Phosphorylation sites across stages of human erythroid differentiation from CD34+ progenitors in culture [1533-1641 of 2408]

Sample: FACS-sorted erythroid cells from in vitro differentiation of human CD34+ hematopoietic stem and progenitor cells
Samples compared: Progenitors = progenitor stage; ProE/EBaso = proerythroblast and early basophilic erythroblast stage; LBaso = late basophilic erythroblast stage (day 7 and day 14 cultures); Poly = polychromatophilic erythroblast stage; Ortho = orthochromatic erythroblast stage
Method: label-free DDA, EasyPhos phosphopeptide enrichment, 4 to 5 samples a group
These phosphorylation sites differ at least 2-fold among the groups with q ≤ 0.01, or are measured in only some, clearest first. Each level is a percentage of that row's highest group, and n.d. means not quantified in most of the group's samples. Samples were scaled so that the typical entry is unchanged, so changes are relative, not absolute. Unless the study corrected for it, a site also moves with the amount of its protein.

{"gene": "KIFC1", "site": "S6", "protein id": "Q9BW19", "description": "Kinesin-like protein KIFC1", "Progenitors": 34, "ProE/EBaso": 35, "LBaso": 47, "Poly": 100, "Ortho": 35}
{"gene": "INO80B", "site": "S63", "protein id": "Q9C086", "description": "INO80 complex subunit B", "Progenitors": 67, "ProE/EBaso": 97, "LBaso": 100, "Poly": 83, "Ortho": 24}
{"gene": "ZNF318", "site": "S79 and/or S81", "protein id": "Q5VUA4", "description": "Zinc finger protein 318", "Progenitors": 67, "ProE/EBaso": 100, "LBaso": 85, "Poly": 72, "Ortho": 32}
{"gene": "PALM2AKAP2", "site": "S606", "protein id": "Q9Y2D5", "description": "PALM2-AKAP2 fusion protein", "Progenitors": 100, "ProE/EBaso": 42, "LBaso": 26, "Poly": "n.d.", "Ortho": "n.d."}
{"gene": "ELF4", "site": "S641", "protein id": "Q99607", "description": "ETS-related transcription factor Elf-4", "Progenitors": 100, "ProE/EBaso": 25, "LBaso": 40, "Poly": 35, "Ortho": 55}
{"gene": "BMS1", "site": "S639", "protein id": "Q14692", "description": "Ribosome biogenesis protein BMS1 homolog", "Progenitors": 95, "ProE/EBaso": 100, "LBaso": 72, "Poly": 53, "Ortho": 26}
{"gene": "STUB1", "site": "S23", "protein id": "Q9UNE7", "description": "E3 ubiquitin-protein ligase CHIP", "Progenitors": 39, "ProE/EBaso": 64, "LBaso": 80, "Poly": 97, "Ortho": 100}
{"gene": "ITPRID2", "site": "S739", "protein id": "P28290", "description": "Protein ITPRID2", "Progenitors": 100, "ProE/EBaso": 81, "LBaso": 51, "Poly": 43, "Ortho": 27}
{"gene": "DENND1A", "site": "S592", "protein id": "Q8TEH3", "description": "DENN domain-containing protein 1A", "Progenitors": 38, "ProE/EBaso": 41, "LBaso": 52, "Poly": 63, "Ortho": 100}
{"gene": "PAK4", "site": "S99", "protein id": "O96013", "description": "Serine/threonine-protein kinase PAK 4", "Progenitors": 29, "ProE/EBaso": 37, "LBaso": 36, "Poly": 66, "Ortho": 100}
{"gene": "FTH1", "site": "S114", "protein id": "P02794", "description": "Ferritin heavy chain", "Progenitors": "n.d.", "ProE/EBaso": "n.d.", "LBaso": 21, "Poly": 63, "Ortho": 100}
{"gene": "MARCKSL1", "site": "T148", "protein id": "P49006", "description": "MARCKS-related protein", "Progenitors": 100, "ProE/EBaso": 55, "LBaso": 40, "Poly": 27, "Ortho": 58}
{"gene": "STIM2", "site": "S626", "protein id": "Q9P246", "description": "Stromal interaction molecule 2", "Progenitors": 100, "ProE/EBaso": 34, "LBaso": "n.d.", "Poly": "n.d.", "Ortho": "n.d."}
{"gene": "SNAPIN", "site": "S10", "protein id": "O95295", "description": "SNARE-associated protein Snapin", "Progenitors": 22, "ProE/EBaso": 21, "LBaso": 35, "Poly": 56, "Ortho": 100}
{"gene": "H1-5", "site": "S18", "protein id": "P16401", "description": "Histone H1.5", "Progenitors": 32, "ProE/EBaso": 29, "LBaso": 69, "Poly": 100, "Ortho": 54}
{"gene": "TBC1D4", "site": "S600", "protein id": "O60343", "description": "TBC1 domain family member 4", "Progenitors": 100, "ProE/EBaso": 26, "LBaso": "n.d.", "Poly": "n.d.", "Ortho": "n.d."}
{"gene": "SORT1", "site": "S825", "protein id": "Q99523", "description": "Sortilin", "Progenitors": 100, "ProE/EBaso": 25, "LBaso": "n.d.", "Poly": "n.d.", "Ortho": "n.d."}
{"gene": "PUM1", "site": "S709", "protein id": "Q14671", "description": "Pumilio homolog 1", "Progenitors": 100, "ProE/EBaso": 76, "LBaso": 71, "Poly": 54, "Ortho": 30}
{"gene": "C2CD2L", "site": "S619", "protein id": "O14523", "description": "Phospholipid transfer protein C2CD2L", "Progenitors": 35, "ProE/EBaso": 28, "LBaso": 27, "Poly": 37, "Ortho": 100}
{"gene": "CTTN", "site": "S417", "protein id": "Q14247", "description": "Src substrate cortactin", "Progenitors": "n.d.", "ProE/EBaso": 7, "LBaso": 23, "Poly": 29, "Ortho": 100}
{"gene": "MORC2", "site": "S739", "protein id": "Q9Y6X9", "description": "ATPase MORC2", "Progenitors": 100, "ProE/EBaso": 54, "LBaso": 40, "Poly": 32, "Ortho": 38}
{"gene": "PI4K2A", "site": "S468", "protein id": "Q9BTU6", "description": "Phosphatidylinositol 4-kinase type 2-alpha", "Progenitors": 39, "ProE/EBaso": 78, "LBaso": 70, "Poly": 71, "Ortho": 100}
{"gene": "L3MBTL2", "site": "S688", "protein id": "Q969R5", "description": "Lethal(3)malignant brain tumor-like protein 2", "Progenitors": 79, "ProE/EBaso": 100, "LBaso": 73, "Poly": 65, "Ortho": 22}
{"gene": "RFX7", "site": "S455", "protein id": "Q2KHR2", "description": "DNA-binding protein RFX7", "Progenitors": 100, "ProE/EBaso": 25, "LBaso": 98, "Poly": "n.d.", "Ortho": "n.d."}
{"gene": "CD74", "site": "S25", "protein id": "P04233", "description": "HLA class II histocompatibility antigen gamma chain", "Progenitors": 100, "ProE/EBaso": 24, "LBaso": "n.d.", "Poly": "n.d.", "Ortho": "n.d."}
{"gene": "TBC1D9B", "site": "S435", "protein id": "Q66K14", "description": "TBC1 domain family member 9B", "Progenitors": 100, "ProE/EBaso": 56, "LBaso": 42, "Poly": 27, "Ortho": 41}
{"gene": "PRKDC", "site": "S3205", "protein id": "P78527", "description": "DNA-dependent protein kinase catalytic subunit", "Progenitors": 30, "ProE/EBaso": 35, "LBaso": 43, "Poly": 42, "Ortho": 100}
{"gene": "NPAT", "site": "S207", "protein id": "Q14207", "description": "Protein NPAT", "Progenitors": 59, "ProE/EBaso": 76, "LBaso": 98, "Poly": 100, "Ortho": 26}
{"gene": "SON", "site": "S1697", "protein id": "P18583", "description": "Protein SON", "Progenitors": 43, "ProE/EBaso": 39, "LBaso": 47, "Poly": 58, "Ortho": 100}
{"gene": "MYBBP1A", "site": "S1159", "protein id": "Q9BQG0", "description": "Myb-binding protein 1A", "Progenitors": 95, "ProE/EBaso": 100, "LBaso": 94, "Poly": 63, "Ortho": 31}
{"gene": "EML4", "site": "S144", "protein id": "Q9HC35", "description": "Echinoderm microtubule-associated protein-like 4", "Progenitors": 100, "ProE/EBaso": 99, "LBaso": 87, "Poly": 56, "Ortho": 32}
{"gene": "EHBP1L1", "site": "S191", "protein id": "Q8N3D4", "description": "EH domain-binding protein 1-like protein 1", "Progenitors": 30, "ProE/EBaso": 46, "LBaso": 68, "Poly": 94, "Ortho": 100}
{"gene": "ZRANB2", "site": "S181", "protein id": "O95218", "description": "Zinc finger Ran-binding domain-containing protein 2", "Progenitors": 82, "ProE/EBaso": 91, "LBaso": 81, "Poly": 100, "Ortho": 37}
{"gene": "SYNJ1", "site": "S1565", "protein id": "O43426", "description": "Synaptojanin-1", "Progenitors": "n.d.", "ProE/EBaso": 27, "LBaso": 38, "Poly": 42, "Ortho": 100}
{"gene": "MAP3K1", "site": "S275", "protein id": "Q13233", "description": "Mitogen-activated protein kinase kinase kinase 1", "Progenitors": 100, "ProE/EBaso": 67, "LBaso": 46, "Poly": 39, "Ortho": 36}
{"gene": "CPOX", "site": "S344", "protein id": "P36551", "description": "Oxygen-dependent coproporphyrinogen-III oxidase, mitochondrial", "Progenitors": "n.d.", "ProE/EBaso": 26, "LBaso": 32, "Poly": 65, "Ortho": 100}
{"gene": "NADK", "site": "S48", "protein id": "O95544", "description": "NAD kinase", "Progenitors": 95, "ProE/EBaso": 100, "LBaso": 64, "Poly": 26, "Ortho": "n.d."}
{"gene": "ITPKB", "site": "S43 and/or S49", "protein id": "P27987", "description": "Inositol-trisphosphate 3-kinase B", "Progenitors": 42, "ProE/EBaso": 22, "LBaso": "n.d.", "Poly": 100, "Ortho": 64}
{"gene": "ARVCF", "site": "S203", "protein id": "O00192", "description": "Splicing regulator ARVCF", "Progenitors": "n.d.", "ProE/EBaso": 43, "LBaso": 79, "Poly": 100, "Ortho": 53}
{"gene": "BMPR2", "site": "S515", "protein id": "Q13873", "description": "Bone morphogenetic protein receptor type-2", "Progenitors": 27, "ProE/EBaso": 54, "LBaso": 70, "Poly": 100, "Ortho": 66}
{"gene": "REPS2", "site": "S493", "protein id": "Q8NFH8", "description": "RalBP1-associated Eps domain-containing protein 2", "Progenitors": 39, "ProE/EBaso": 80, "LBaso": 100, "Poly": 99, "Ortho": 81}
{"gene": "ULK1", "site": "S716", "protein id": "O75385", "description": "Serine/threonine-protein kinase ULK1", "Progenitors": 36, "ProE/EBaso": 27, "LBaso": 23, "Poly": 22, "Ortho": 100}
{"gene": "SLX4", "site": "S1070", "protein id": "Q8IY92", "description": "Structure-specific endonuclease subunit SLX4", "Progenitors": 38, "ProE/EBaso": 30, "LBaso": 48, "Poly": 71, "Ortho": 100}
{"gene": "PKP4", "site": "S337", "protein id": "Q99569", "description": "Plakophilin-4", "Progenitors": 14, "ProE/EBaso": 28, "LBaso": 100, "Poly": 100, "Ortho": "n.d."}
{"gene": "TOMM34", "site": "S186", "protein id": "Q15785", "description": "Mitochondrial import receptor subunit TOM34", "Progenitors": 100, "ProE/EBaso": 77, "LBaso": 57, "Poly": 29, "Ortho": 31}
{"gene": "DMXL1", "site": "S1288", "protein id": "Q9Y485", "description": "DmX-like protein 1", "Progenitors": 29, "ProE/EBaso": 38, "LBaso": 57, "Poly": 76, "Ortho": 100}
{"gene": "DBF4", "site": "S381", "protein id": "Q9UBU7", "description": "Protein DBF4 homolog A", "Progenitors": 53, "ProE/EBaso": 84, "LBaso": 78, "Poly": 100, "Ortho": 38}
{"gene": "SH3BP1", "site": "S550", "protein id": "Q9Y3L3", "description": "SH3 domain-binding protein 1", "Progenitors": 100, "ProE/EBaso": 41, "LBaso": 35, "Poly": 27, "Ortho": "n.d."}
{"gene": "LRWD1", "site": "S243", "protein id": "Q9UFC0", "description": "Leucine-rich repeat and WD repeat-containing protein 1", "Progenitors": 69, "ProE/EBaso": 89, "LBaso": 100, "Poly": 88, "Ortho": 35}
{"gene": "PI4K2B", "site": "S17", "protein id": "Q8TCG2", "description": "Phosphatidylinositol 4-kinase type 2-beta", "Progenitors": 28, "ProE/EBaso": 31, "LBaso": 33, "Poly": 50, "Ortho": 100}
{"gene": "ZC3HC1", "site": "S321", "protein id": "Q86WB0", "description": "Zinc finger C3HC-type protein 1", "Progenitors": 79, "ProE/EBaso": 84, "LBaso": 100, "Poly": 76, "Ortho": 35}
{"gene": "ATF2", "site": "S112", "protein id": "P15336", "description": "Cyclic AMP-dependent transcription factor ATF-2", "Progenitors": 100, "ProE/EBaso": 31, "LBaso": 25, "Poly": "n.d.", "Ortho": "n.d."}
{"gene": "TFE3", "site": "S560", "protein id": "P19532", "description": "Transcription factor E3", "Progenitors": "n.d.", "ProE/EBaso": "n.d.", "LBaso": 27, "Poly": 34, "Ortho": 100}
{"gene": "AEBP2", "site": "S210", "protein id": "Q6ZN18", "description": "Zinc finger protein AEBP2", "Progenitors": 95, "ProE/EBaso": 100, "LBaso": 39, "Poly": 32, "Ortho": "n.d."}
{"gene": "PEAK1", "site": "S587", "protein id": "Q9H792", "description": "Inactive tyrosine-protein kinase PEAK1", "Progenitors": 28, "ProE/EBaso": 100, "LBaso": 80, "Poly": 73, "Ortho": 46}
{"gene": "MPHOSPH9", "site": "S984", "protein id": "Q99550", "description": "M-phase phosphoprotein 9", "Progenitors": "n.d.", "ProE/EBaso": 27, "LBaso": 68, "Poly": 100, "Ortho": "n.d."}
{"gene": "CHAMP1", "site": "T152", "protein id": "Q96JM3", "description": "Chromosome alignment-maintaining phosphoprotein 1", "Progenitors": 100, "ProE/EBaso": 76, "LBaso": 26, "Poly": 54, "Ortho": 56}
{"gene": "MAPK1IP1L", "site": "S15", "protein id": "Q8NDC0", "description": "MAPK-interacting and spindle-stabilizing protein-like", "Progenitors": 31, "ProE/EBaso": 60, "LBaso": 70, "Poly": 100, "Ortho": 24}
{"gene": "MCM2", "site": "S31", "protein id": "P49736", "description": "DNA replication licensing factor MCM2", "Progenitors": 72, "ProE/EBaso": 80, "LBaso": 92, "Poly": 100, "Ortho": 36}
{"gene": "LAMTOR1", "site": "S56", "protein id": "Q6IAA8", "description": "Ragulator complex protein LAMTOR1", "Progenitors": 27, "ProE/EBaso": 44, "LBaso": 41, "Poly": 41, "Ortho": 100}
{"gene": "LIN54", "site": "S264", "protein id": "Q6MZP7", "description": "Protein lin-54 homolog", "Progenitors": 33, "ProE/EBaso": 43, "LBaso": 59, "Poly": 71, "Ortho": 100}
{"gene": "CENPF", "site": "S3079", "protein id": "P49454", "description": "Centromere protein F", "Progenitors": 29, "ProE/EBaso": 50, "LBaso": 66, "Poly": 100, "Ortho": 34}
{"gene": "R3HDM1/ARPP21", "site": "S282", "protein id": "Q15032", "description": "R3H domain-containing protein 1", "Progenitors": 100, "ProE/EBaso": 57, "LBaso": 33, "Poly": 38, "Ortho": 28}
{"gene": "CD99", "site": "S168", "protein id": "P14209", "description": "CD99 antigen", "Progenitors": 100, "ProE/EBaso": 29, "LBaso": 26, "Poly": 25, "Ortho": 27}
{"gene": "H1-5", "site": "T11", "protein id": "P16401", "description": "Histone H1.5", "Progenitors": 26, "ProE/EBaso": 36, "LBaso": 69, "Poly": 100, "Ortho": 42}
{"gene": "KHDC4", "site": "S571", "protein id": "Q7Z7F0", "description": "KH homology domain-containing protein 4", "Progenitors": 100, "ProE/EBaso": 72, "LBaso": 28, "Poly": 24, "Ortho": "n.d."}
{"gene": "HP1BP3", "site": "T51", "protein id": "Q5SSJ5", "description": "Heterochromatin protein 1-binding protein 3", "Progenitors": 38, "ProE/EBaso": 37, "LBaso": 56, "Poly": 68, "Ortho": 100}
{"gene": "MACF1", "site": "S4516", "protein id": "H3BPE1", "description": "Microtubule-actin cross-linking factor 1, isoforms 1/2/3/4/5", "Progenitors": 100, "ProE/EBaso": 71, "LBaso": 57, "Poly": 48, "Ortho": 35}
{"gene": "LYAR", "site": "S258", "protein id": "Q9NX58", "description": "Cell growth-regulating nucleolar protein", "Progenitors": 100, "ProE/EBaso": 78, "LBaso": 60, "Poly": 50, "Ortho": 34}
{"gene": "MKI67", "site": "S2223", "protein id": "P46013", "description": "Proliferation marker protein Ki-67", "Progenitors": 33, "ProE/EBaso": 36, "LBaso": 43, "Poly": 83, "Ortho": 100}
{"gene": "PCM1", "site": "S68", "protein id": "Q15154", "description": "Pericentriolar material 1 protein", "Progenitors": 70, "ProE/EBaso": 100, "LBaso": 73, "Poly": 62, "Ortho": 35}
{"gene": "RALGAPA1", "site": "S797", "protein id": "Q6GYQ0", "description": "Ral GTPase-activating protein subunit alpha-1", "Progenitors": 43, "ProE/EBaso": 28, "LBaso": 37, "Poly": 53, "Ortho": 100}
{"gene": "LYN/HCK", "site": "Y397", "protein id": "P07948", "description": "Tyrosine-protein kinase Lyn", "Progenitors": 100, "ProE/EBaso": 25, "LBaso": "n.d.", "Poly": "n.d.", "Ortho": "n.d."}
{"gene": "SUV39H2", "site": "S384", "protein id": "Q9H5I1", "description": "Histone-lysine N-methyltransferase SUV39H2", "Progenitors": 100, "ProE/EBaso": 91, "LBaso": 91, "Poly": 65, "Ortho": 38}
{"gene": "CENPC", "site": "S684", "protein id": "Q03188", "description": "Centromere protein C", "Progenitors": 38, "ProE/EBaso": 52, "LBaso": 61, "Poly": 100, "Ortho": 41}
{"gene": "SH3BP5L", "site": "S343", "protein id": "Q7L8J4", "description": "SH3 domain-binding protein 5-like", "Progenitors": 59, "ProE/EBaso": 32, "LBaso": 50, "Poly": 71, "Ortho": 100}
{"gene": "SPTB", "site": "S1455", "protein id": "P11277", "description": "Spectrin beta chain, erythrocytic", "Progenitors": "n.d.", "ProE/EBaso": "n.d.", "LBaso": "n.d.", "Poly": 30, "Ortho": 100}
{"gene": "ZNF318", "site": "S464", "protein id": "Q5VUA4", "description": "Zinc finger protein 318", "Progenitors": 70, "ProE/EBaso": 89, "LBaso": 100, "Poly": 60, "Ortho": 27}
{"gene": "TERF1", "site": "S7", "protein id": "P54274", "description": "Telomeric repeat-binding factor 1", "Progenitors": 41, "ProE/EBaso": 26, "LBaso": "n.d.", "Poly": 68, "Ortho": 100}
{"gene": "BCLAF3", "site": "S80", "protein id": "A2AJT9", "description": "BCLAF1 and THRAP3 family member 3", "Progenitors": 100, "ProE/EBaso": 70, "LBaso": "n.d.", "Poly": 30, "Ortho": "n.d."}
{"gene": "PABIR1", "site": "S76", "protein id": "Q96E09", "description": "PPP2R1A-PPP2R2A-interacting phosphatase regulator 1", "Progenitors": 29, "ProE/EBaso": 44, "LBaso": 75, "Poly": 92, "Ortho": 100}
{"gene": "SETX", "site": "S947", "protein id": "Q7Z333", "description": "Probable helicase senataxin", "Progenitors": 100, "ProE/EBaso": 68, "LBaso": 69, "Poly": 55, "Ortho": 35}
{"gene": "NUDC", "site": "T145", "protein id": "Q9Y266", "description": "Nuclear migration protein nudC", "Progenitors": 100, "ProE/EBaso": 55, "LBaso": 62, "Poly": 38, "Ortho": 25}
{"gene": "RANBP2", "site": "S955", "protein id": "P49792", "description": "E3 SUMO-protein ligase RanBP2", "Progenitors": 100, "ProE/EBaso": 62, "LBaso": 23, "Poly": "n.d.", "Ortho": "n.d."}
{"gene": "DNAJC1", "site": "S430", "protein id": "Q96KC8", "description": "DnaJ homolog subfamily C member 1", "Progenitors": 100, "ProE/EBaso": 60, "LBaso": 44, "Poly": 50, "Ortho": 36}
{"gene": "INCENP", "site": "S197", "protein id": "Q9NQS7", "description": "Inner centromere protein", "Progenitors": 33, "ProE/EBaso": 32, "LBaso": 50, "Poly": 100, "Ortho": 46}
{"gene": "SMARCA2", "site": "S329", "protein id": "P51531", "description": "SWI/SNF-related matrix-associated actin-dependent regulator of chromatin subfamily A member 2", "Progenitors": 70, "ProE/EBaso": 33, "LBaso": 39, "Poly": 47, "Ortho": 100}
{"gene": "C2CD2L", "site": "S623", "protein id": "O14523", "description": "Phospholipid transfer protein C2CD2L", "Progenitors": 33, "ProE/EBaso": 23, "LBaso": 30, "Poly": 36, "Ortho": 100}
{"gene": "LNPK", "site": "S177", "protein id": "Q9C0E8", "description": "Endoplasmic reticulum junction formation protein lunapark", "Progenitors": 37, "ProE/EBaso": 34, "LBaso": 45, "Poly": 51, "Ortho": 100}
{"gene": "CENPC", "site": "S679", "protein id": "Q03188", "description": "Centromere protein C", "Progenitors": 35, "ProE/EBaso": 53, "LBaso": 62, "Poly": 100, "Ortho": 42}
{"gene": "WDR91", "site": "S272", "protein id": "A4D1P6", "description": "WD repeat-containing protein 91", "Progenitors": "n.d.", "ProE/EBaso": 29, "LBaso": 43, "Poly": 65, "Ortho": 100}
{"gene": "TERF2IP", "site": "S203", "protein id": "Q9NYB0", "description": "Telomeric repeat-binding factor 2-interacting protein 1", "Progenitors": 38, "ProE/EBaso": 41, "LBaso": 55, "Poly": 69, "Ortho": 100}
{"gene": "NEK9", "site": "S827", "protein id": "Q8TD19", "description": "Serine/threonine-protein kinase Nek9", "Progenitors": 29, "ProE/EBaso": 29, "LBaso": 33, "Poly": 43, "Ortho": 100}
{"gene": "XRN2", "site": "S501", "protein id": "Q9H0D6", "description": "5'-3' exoribonuclease 2", "Progenitors": 98, "ProE/EBaso": 100, "LBaso": 90, "Poly": 61, "Ortho": 36}
{"gene": "GPBP1L1", "site": "T354", "protein id": "Q9HC44", "description": "Vasculin-like protein 1", "Progenitors": 26, "ProE/EBaso": "n.d.", "LBaso": "n.d.", "Poly": 47, "Ortho": 100}
{"gene": "TET2", "site": "S75", "protein id": "Q6N021", "description": "Methylcytosine dioxygenase TET2", "Progenitors": 100, "ProE/EBaso": 53, "LBaso": 33, "Poly": 24, "Ortho": "n.d."}
{"gene": "RB1", "site": "T841", "protein id": "P06400", "description": "Retinoblastoma-associated protein", "Progenitors": "n.d.", "ProE/EBaso": 25, "LBaso": "n.d.", "Poly": 100, "Ortho": "n.d."}
{"gene": "CTNND1", "site": "S920", "protein id": "O60716", "description": "Catenin delta-1", "Progenitors": 27, "ProE/EBaso": 73, "LBaso": 83, "Poly": 100, "Ortho": 29}
{"gene": "PGRMC2", "site": "T211", "protein id": "O15173", "description": "Membrane-associated progesterone receptor component 2", "Progenitors": 38, "ProE/EBaso": 46, "LBaso": 54, "Poly": 62, "Ortho": 100}
{"gene": "JADE3", "site": "S794", "protein id": "Q92613", "description": "Protein Jade-3", "Progenitors": 100, "ProE/EBaso": 77, "LBaso": 44, "Poly": 27, "Ortho": "n.d."}
{"gene": "TPRN", "site": "S362", "protein id": "Q4KMQ1", "description": "Taperin", "Progenitors": 100, "ProE/EBaso": 67, "LBaso": 31, "Poly": 28, "Ortho": "n.d."}
{"gene": "TANC1", "site": "S444", "protein id": "Q9C0D5", "description": "Protein TANC1", "Progenitors": 100, "ProE/EBaso": 53, "LBaso": 48, "Poly": 24, "Ortho": "n.d."}
{"gene": "TLK2", "site": "S115", "protein id": "Q86UE8", "description": "Serine/threonine-protein kinase tousled-like 2", "Progenitors": 39, "ProE/EBaso": 29, "LBaso": 33, "Poly": 53, "Ortho": 100}
{"gene": "NR2C2", "site": "S46", "protein id": "P49116", "description": "Nuclear receptor subfamily 2 group C member 2", "Progenitors": 42, "ProE/EBaso": 46, "LBaso": 59, "Poly": 90, "Ortho": 100}
{"gene": "NR2C2", "site": "S68", "protein id": "P49116", "description": "Nuclear receptor subfamily 2 group C member 2", "Progenitors": "n.d.", "ProE/EBaso": 35, "LBaso": 41, "Poly": 58, "Ortho": 100}
{"gene": "UBAP2L", "site": "S439", "protein id": "Q14157", "description": "Ubiquitin-associated protein 2-like", "Progenitors": 63, "ProE/EBaso": 97, "LBaso": 100, "Poly": 89, "Ortho": 25}
{"gene": "TCF25", "site": "T106", "protein id": "Q9BQ70", "description": "Ribosome quality control complex subunit TCF25", "Progenitors": 100, "ProE/EBaso": 51, "LBaso": "n.d.", "Poly": "n.d.", "Ortho": 29}
{"gene": "DENND4A", "site": "S1099", "protein id": "Q7Z401", "description": "C-myc promoter-binding protein", "Progenitors": 28, "ProE/EBaso": 51, "LBaso": 53, "Poly": 62, "Ortho": 100}
{"gene": "TP53BP1", "site": "S1216 and/or S1219", "protein id": "Q12888", "description": "TP53-binding protein 1", "Progenitors": 100, "ProE/EBaso": 69, "LBaso": 37, "Poly": "n.d.", "Ortho": 25}